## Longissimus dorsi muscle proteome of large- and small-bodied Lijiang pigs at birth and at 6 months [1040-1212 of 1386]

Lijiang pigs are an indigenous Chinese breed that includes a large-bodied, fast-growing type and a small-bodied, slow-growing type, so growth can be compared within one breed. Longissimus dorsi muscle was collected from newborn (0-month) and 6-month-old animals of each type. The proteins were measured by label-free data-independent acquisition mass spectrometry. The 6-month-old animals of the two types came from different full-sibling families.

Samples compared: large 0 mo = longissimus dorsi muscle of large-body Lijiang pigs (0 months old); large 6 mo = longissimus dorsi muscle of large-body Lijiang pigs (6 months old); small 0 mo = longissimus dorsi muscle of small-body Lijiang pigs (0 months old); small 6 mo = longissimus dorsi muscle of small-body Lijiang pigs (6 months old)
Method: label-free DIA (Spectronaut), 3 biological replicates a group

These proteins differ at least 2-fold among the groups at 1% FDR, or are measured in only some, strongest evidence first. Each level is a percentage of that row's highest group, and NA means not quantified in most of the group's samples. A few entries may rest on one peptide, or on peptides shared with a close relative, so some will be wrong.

gene	accession	name	large 0 mo	large 6 mo	small 0 mo	small 6 mo
RO60	ENSSSCP00000051695.1	Ro60, Y RNA binding protein	100	43	82	48
PSMD12	ENSSSCP00000036626.1	proteasome 26S subunit, non-ATPase 12	44	71	46	100
GLRX	P12309	Glutaredoxin-1	38	50	72	100
SEL1L	ENSSSCP00000002616.3	SEL1L adaptor subunit of ERAD E3 ubiquitin ligase	100	42	53	39
PPP3CB	ENSSSCP00000029235.2	protein phosphatase 3 catalytic subunit beta	42	100	41	94
HOMER3	ENSSSCP00000014799.3	homer scaffold protein 3	47	74	49	100
NT5C3A	ENSSSCP00000021768.4	5'-nucleotidase, cytosolic IIIA	44	100	57	85
CDK5RAP3	ENSSSCP00000018572.3	CDK5 regulatory subunit associated protein 3	100	49	99	61
C10orf71	ENSSSCP00000080998.1	chromosome 10 open reading frame 71	31	70	48	100
ENSSSCP00000060009.1	ENSSSCP00000060009.1		NA	100	32	68
COL4A1	ENSSSCP00000062603.2	collagen type IV alpha 1 chain	99	38	100	58
COL6A3	ENSSSCP00000050165.1	collagen type VI alpha 3 chain	79	36	100	35
ACTG1	ENSSSCP00000070416.1	actin gamma 1	100	52	85	42
MRPL50	ENSSSCP00000020688.2	mitochondrial ribosomal protein L50	100	61	85	45
CREB1	ENSSSCP00000044086.1	cAMP responsive element binding protein 1	100	36	69	39
LBR	ENSSSCP00000046854.1	lamin B receptor	94	43	100	78
ACTR10	I3LHK5	Actin-related protein 10	45	100	44	77
CBFB	ENSSSCP00000037254.3	core-binding factor subunit beta	45	67	44	100
TXNIP	Q2HY40	Thioredoxin-interacting protein	100	33	91	43
PITHD1	ENSSSCP00000020686.2	PITH domain containing 1	45	86	50	100
PREP	P23687	Prolyl endopeptidase	49	76	49	100
CARNMT1	ENSSSCP00000005662.4	carnosine N-methyltransferase 1	45	100	38	34
TPT1	ENSSSCP00000051362.1	tumor protein, translationally-controlled 1	37	100	75	75
SOD1	ENSSSCP00000026815.3	superoxide dismutase 1	43	76	42	100
UGP2	ENSSSCP00000031819.2	UDP-glucose pyrophosphorylase 2	46	61	49	100
NUDT14	ENSSSCP00000002770.3	nudix hydrolase 14	40	89	54	100
PSMG1	ENSSSCP00000027339.2	proteasome assembly chaperone 1	61	89	44	100
HADHA	Q29554	Trifunctional enzyme subunit alpha, mitochondrial	55	39	100	53
UBA3	ENSSSCP00000047581.3	ubiquitin like modifier activating enzyme 3	53	99	50	100
SH3KBP1	ENSSSCP00000029363.4	SH3 domain containing kinase binding protein 1	49	100	57	NA
RPL3L	ENSSSCP00000057067.1	ribosomal protein L3 like	33	81	74	100
SERBP1	ENSSSCP00000004109.2	SERPINE1 mRNA binding protein 1	78	33	100	68
GFM1	ENSSSCP00000059658.2	G elongation factor mitochondrial 1	100	53	91	44
GNA11	ENSSSCP00000019751.1	G protein subunit alpha 11	100	49	81	44
PPP1R14A	ENSSSCP00000078517.1	protein phosphatase 1 regulatory inhibitor subunit 14A	58	95	39	100
ACSL4	ENSSSCP00000056573.1	acyl-CoA synthetase long chain family member 4	40	65	37	100
GLIPR2	ENSSSCP00000048830.1	GLI pathosis related 2	100	69	90	40
TUBGCP3	ENSSSCP00000010200.2	tubulin gamma complex associated protein 3	100	35	79	51
NT5C2	ENSSSCP00000011286.5	5'-nucleotidase, cytosolic II	100	61	86	37
RBM12	ENSSSCP00000025080.3	RNA binding motif protein 12	100	47	85	46
RBM20	ENSSSCP00000075782.1	RNA binding motif protein 20	78	49	100	46
RMDN1	ENSSSCP00000031910.2	regulator of microtubule dynamics 1	77	45	100	50
CBX5	ENSSSCP00000043068.1	chromobox 5	100	43	96	62
BSDC1	ENSSSCP00000020098.2	BSD domain containing 1	60	93	44	100
KIAA0513	ENSSSCP00000002878.3		38	90	54	100
TMX1	ENSSSCP00000070041.1	thioredoxin related transmembrane protein 1	100	56	85	49
SPTB	ENSSSCP00000037620.1	spectrin beta, erythrocytic	100	46	87	56
ENSSSCP00000064207.1	ENSSSCP00000064207.1		100	41	73	40
SNU13;pep	ENSSSCP00000000064.3		100	53	80	49
RPRD1B	ENSSSCP00000007820.4	regulation of nuclear pre-mRNA domain containing 1B	100	48	83	57
DHRS4	Q8WNV7	Dehydrogenase/reductase SDR family member 4	78	42	100	46
SAP18	ENSSSCP00000022676.2	Sin3A associated protein 18	100	44	92	49
ZRANB2	ENSSSCP00000004096.3	zinc finger RANBP2-type containing 2	100	39	72	50
ACSL3	ENSSSCP00000039457.1	acyl-CoA synthetase long chain family member 3	57	100	49	85
MYH7B	ENSSSCP00000053242.2	myosin heavy chain 7B	42	100	38	91
MECR	ENSSSCP00000069980.1	mitochondrial trans-2-enoyl-CoA reductase	62	53	100	49
PCIF1	ENSSSCP00000007920.3	phosphorylated CTD interacting factor 1	86	NA	100	34
ENSSSCP00000058322.1	ENSSSCP00000058322.1	RB binding protein 4, chromatin remodeling factor	100	47	80	59
MYL2	ENSSSCP00000034442.1	myosin light chain 2	36	100	44	74
TMEM43	ENSSSCP00000076105.1	transmembrane protein 43	100	57	88	49
HINT3	ENSSSCP00000037637.1	histidine triad nucleotide binding protein 3	43	98	52	100
PSMD6	ENSSSCP00000012248.3	proteasome 26S subunit, non-ATPase 6	49	78	46	100
PPIF	ENSSSCP00000011016.3	peptidylprolyl isomerase F	89	59	100	45
CD34	ENSSSCP00000038479.2	CD34 molecule	100	58	77	46
PAFAH1B3	ENSSSCP00000003276.5	platelet activating factor acetylhydrolase 1b catalytic subunit 3	100	80	61	41
BGN	ENSSSCP00000029666.3	biglycan	96	79	100	39
HEBP1	Q5ISC6	Heme-binding protein 1	93	48	100	36
ENSSSCP00000029555.3	ENSSSCP00000029555.3	RBMX like 1	100	41	99	37
SARNP	ENSSSCP00000047451.1	SAP domain containing ribonucleoprotein	96	39	100	57
RAB3A	ENSSSCP00000050841.3	RAB3A, member RAS onco family	38	100	44	51
LRRC47	ENSSSCP00000049377.1	leucine rich repeat containing 47	100	56	83	45
SF1	ENSSSCP00000049141.3	splicing factor 1	100	49	91	53
PXK	ENSSSCP00000012227.5	PX domain containing serine/threonine kinase like	55	100	36	84
PRDX2	ENSSSCP00000039283.1	peroxiredoxin 2	43	97	46	100
PGGT1B	ENSSSCP00000015121.4	protein geranylgeranyltransferase type I subunit beta	35	88	50	100
FOCAD	ENSSSCP00000041592.1	focadhesin	57	98	49	100
SSPN	ENSSSCP00000080011.1	sarcospan	100	48	80	46
SNRPF	ENSSSCP00000000958.2	small nuclear ribonucleoprotein polypeptide F	100	44	97	42
DUSP23	ENSSSCP00000033896.1	dual specificity phosphatase 23	43	100	66	72
ETFB	Q6UAQ8	Electron transfer flavoprotein subunit beta	47	46	100	51
ACTN4	ENSSSCP00000003207.3	actinin alpha 4	100	48	82	49
ZFAND6	ENSSSCP00000037649.2	zinc finger AN1-type containing 6	59	100	42	81
SNW1	ENSSSCP00000020257.1	SNW domain containing 1	100	44	99	51
MRPS6	ENSSSCP00000074354.1	mitochondrial ribosomal protein S6	80	39	100	36
GPC1	ENSSSCP00000047245.1	glypican 1	91	45	100	44
MRPS23	ENSSSCP00000042362.2	mitochondrial ribosomal protein S23	76	57	100	39
TIMM10B	ENSSSCP00000070893.1	translocase of inner mitochondrial membrane 10B	94	41	100	42
ENSSSCP00000005849.4	ENSSSCP00000005849.4		39	67	47	100
ZC3HC1	ENSSSCP00000017549.3	zinc finger C3HC-type containing 1	100	36	68	50
ENSSSCP00000015958.5	ENSSSCP00000015958.5		52	36	100	51
BTD	ENSSSCP00000034935.2	biotinidase	45	100	39	55
ENSSSCP00000029237.3	ENSSSCP00000029237.3	mitochondrial antiviral signaling protein	43	100	61	72
SYNPO	ENSSSCP00000070211.1	synaptopodin	48	100	60	98
FAH	ENSSSCP00000001946.4	fumarylacetoacetate hydrolase	61	100	44	60
ZNF326	ENSSSCP00000055996.2	zinc finger protein 326	100	43	71	36
DPP9	ENSSSCP00000025200.2	dipeptidyl peptidase 9	49	87	47	100
MRPL15	ENSSSCP00000073877.1	mitochondrial ribosomal protein L15	100	56	100	47
S100A11	P31950	Protein S100-A11	100	52	69	46
KPNA4	ENSSSCP00000047183.1	karyopherin subunit alpha 4	50	100	48	83
NCOA5	ENSSSCP00000007926.2	nuclear receptor coactivator 5	100	39	81	46
ENSSSCP00000003345.2	ENSSSCP00000003345.2	nectin cell adhesion molecule 2	96	64	100	39
ENSSSCP00000042683.1	ENSSSCP00000042683.1		74	40	100	39
PSMD7	ENSSSCP00000042215.1	proteasome 26S subunit, non-ATPase 7	47	83	56	100
TSPO	ENSSSCP00000000035.3	translocator protein	100	99	41	NA
ENSSSCP00000001932.2	ENSSSCP00000001932.2	mortality factor 4 like 1	50	NA	100	45
SPAG8	ENSSSCP00000077050.1	sperm associated antigen 8	68	46	100	43
CHCHD6	ENSSSCP00000036081.2	coiled-coil-helix-coiled-coil-helix domain containing 6	100	47	96	60
TIMM13	ENSSSCP00000080827.1	translocase of inner mitochondrial membrane 13	42	100	50	75
TXN2	ENSSSCP00000000148.4	thioredoxin 2	84	49	100	50
SLC16A3	ENSSSCP00000026203.2	solute carrier family 16 member 3	49	46	82	100
EEF1AKMT1	ENSSSCP00000054701.1	EEF1A lysine methyltransferase 1	49	100	48	86
HBS1L	ENSSSCP00000055639.3	HBS1 like translational GTPase	50	100	52	92
NDUFAF7	ENSSSCP00000061711.1	NADH:ubiquinone oxidoreductase complex assembly factor 7	75	45	100	44
CD109	ENSSSCP00000028508.1	CD109 molecule	100	45	83	44
PABPN1	ENSSSCP00000047125.1	poly(A) binding protein nuclear 1	92	39	100	72
MCU	ENSSSCP00000067302.1	mitochondrial calcium uniporter	83	57	100	48
MZT1	ENSSSCP00000046842.1	mitotic spindle organizing protein 1	100	47	93	46
MAPK8	ENSSSCP00000030604.4	mitogen-activated protein kinase 8	45	70	44	100
ELAC2	ENSSSCP00000063910.2	elaC ribonuclease Z 2	100	56	89	45
ALAD	ENSSSCP00000055833.2	aminolevulinate dehydratase	44	64	48	100
ENSSSCP00000038759.3	ENSSSCP00000038759.3		100	48	94	61
NSFL1C	ENSSSCP00000007652.4	NSFL1 cofactor	44	69	46	100
NAGK	ENSSSCP00000046926.2	N-acetylglucosamine kinase	100	49	75	47
BROX	ENSSSCP00000011552.4	BRO1 domain and CAAX motif containing	44	57	49	100
CASP3	ENSSSCP00000038262.2	caspase 3	100	39	64	46
AGPAT1	ENSSSCP00000029543.3	1-acylglycerol-3-phosphate O-acyltransferase 1	69	100	54	42
HADHB	ENSSSCP00000009135.3	hydroxyacyl-CoA dehydrogenase trifunctional multienzyme complex subunit beta	55	42	100	56
ENY2	ENSSSCP00000031993.1	ENY2 transcription and export complex 2 subunit	100	75	79	41
LSM8	ENSSSCP00000017606.2	LSM8 homolog, U6 small nuclear RNA associated	100	45	82	52
WDR7	ENSSSCP00000004892.3	WD repeat domain 7	38	NA	100	NA
SPARC	ENSSSCP00000018097.5	secreted protein acidic and cysteine rich	100	65	75	38
COPS7B	ENSSSCP00000031453.2	COP9 signalosome subunit 7B	55	100	48	84
CARD19	ENSSSCP00000008626.3	caspase recruitment domain family member 19	83	60	100	45
PGP	ENSSSCP00000054257.1	phosphoglycolate phosphatase	48	68	68	100
LASP1	ENSSSCP00000050956.1	LIM and SH3 protein 1	100	49	76	44
MAN1A1	ENSSSCP00000050666.1	mannosidase alpha class 1A member 1	91	40	100	NA
OPLAH	ENSSSCP00000006320.5	5-oxoprolinase, ATP-hydrolysing	71	44	100	NA
PNPT1	ENSSSCP00000045253.1	polyribonucleotide nucleotidyltransferase 1	70	49	100	54
ENPP1	ENSSSCP00000047324.3	ectonucleotide pyrophosphatase/phosphodiesterase 1	100	38	62	49
LHPP	ENSSSCP00000060821.1	phospholysine phosphohistidine inorganic pyrophosphate phosphatase	46	100	76	82
GNG12	ENSSSCP00000079501.1	G protein subunit gamma 12	95	44	100	45
ENSSSCP00000044154.2	ENSSSCP00000044154.2		54	89	45	100
TRAPPC5	ENSSSCP00000014424.2	trafficking protein particle complex subunit 5	100	45	75	NA
TJP1	ENSSSCP00000034183.3	tight junction protein 1	94	41	100	54
SF3B2	ENSSSCP00000013776.3	splicing factor 3b subunit 2	100	48	84	54
PICALM	ENSSSCP00000071140.2	phosphatidylinositol binding clathrin assembly protein	100	47	93	46
SRSF6	ENSSSCP00000007842.4	serine and arginine rich splicing factor 6	100	42	76	43
PXDN	ENSSSCP00000009227.3	peroxidasin	100	45	71	46
SUOX	ENSSSCP00000000396.4	sulfite oxidase	39	100	44	98
TPRG1L	ENSSSCP00000061497.1	tumor protein p63 regulated 1 like	44	100	44	77
GPS1	ENSSSCP00000040976.2	G protein pathway suppressor 1	55	98	49	100
FBLN1	ENSSSCP00000000011.3	fibulin 1	100	52	86	43
CPT1B	ENSSSCP00000027987.2	carnitine palmitoyltransferase 1B	66	53	100	42
MRPS9	ENSSSCP00000027607.2	mitochondrial ribosomal protein S9	72	40	100	44
KHDRBS1	ENSSSCP00000026354.2	KH RNA binding domain containing, signal transduction associated 1	100	42	75	51
NCAM1	ENSSSCP00000047370.3	neural cell adhesion molecule 1	100	45	47	53
RANGRF	ENSSSCP00000049069.1	RAN guanine nucleotide release factor	45	96	46	100
CSNK2A2	ENSSSCP00000003024.3	casein kinase 2 alpha 2	66	100	37	73
LRRC39	ENSSSCP00000034614.2	leucine rich repeat containing 39	63	93	48	100
PDXK	ENSSSCP00000031364.2	pyridoxal kinase	100	44	65	49
SRRM1	ENSSSCP00000047802.1	serine and arginine repetitive matrix 1	92	47	100	49
PSMA5	ENSSSCP00000007285.4	proteasome 20S subunit alpha 5	50	97	55	100
TMOD3	ENSSSCP00000004985.2	tropomodulin 3	100	56	82	44
NR3C1	ENSSSCP00000046572.3	nuclear receptor subfamily 3 group C member 1	100	59	87	45
ACOT9	ENSSSCP00000012957.4	acyl-CoA thioesterase 9	88	38	100	49
SF3B4	ENSSSCP00000007108.2	splicing factor 3b subunit 4	100	40	74	45
ENSSSCP00000013044.3	ENSSSCP00000013044.3	monoamine oxidase A	100	63	78	43
GC	ENSSSCP00000043366.3	GC vitamin D binding protein	74	100	38	69
CD2BP2	ENSSSCP00000008320.4	CD2 cytoplasmic tail binding protein 2	100	43	70	54
DTD1	ENSSSCP00000007561.2	D-aminoacyl-tRNA deacylase 1	47	93	53	100
STOM	ENSSSCP00000050484.3	stomatin	100	43	86	68
SURF1	ENSSSCP00000051335.1	SURF1 cytochrome c oxidase assembly factor	52	46	100	69
CBR4	ENSSSCP00000010376.3	carbonyl reductase 4	57	44	100	53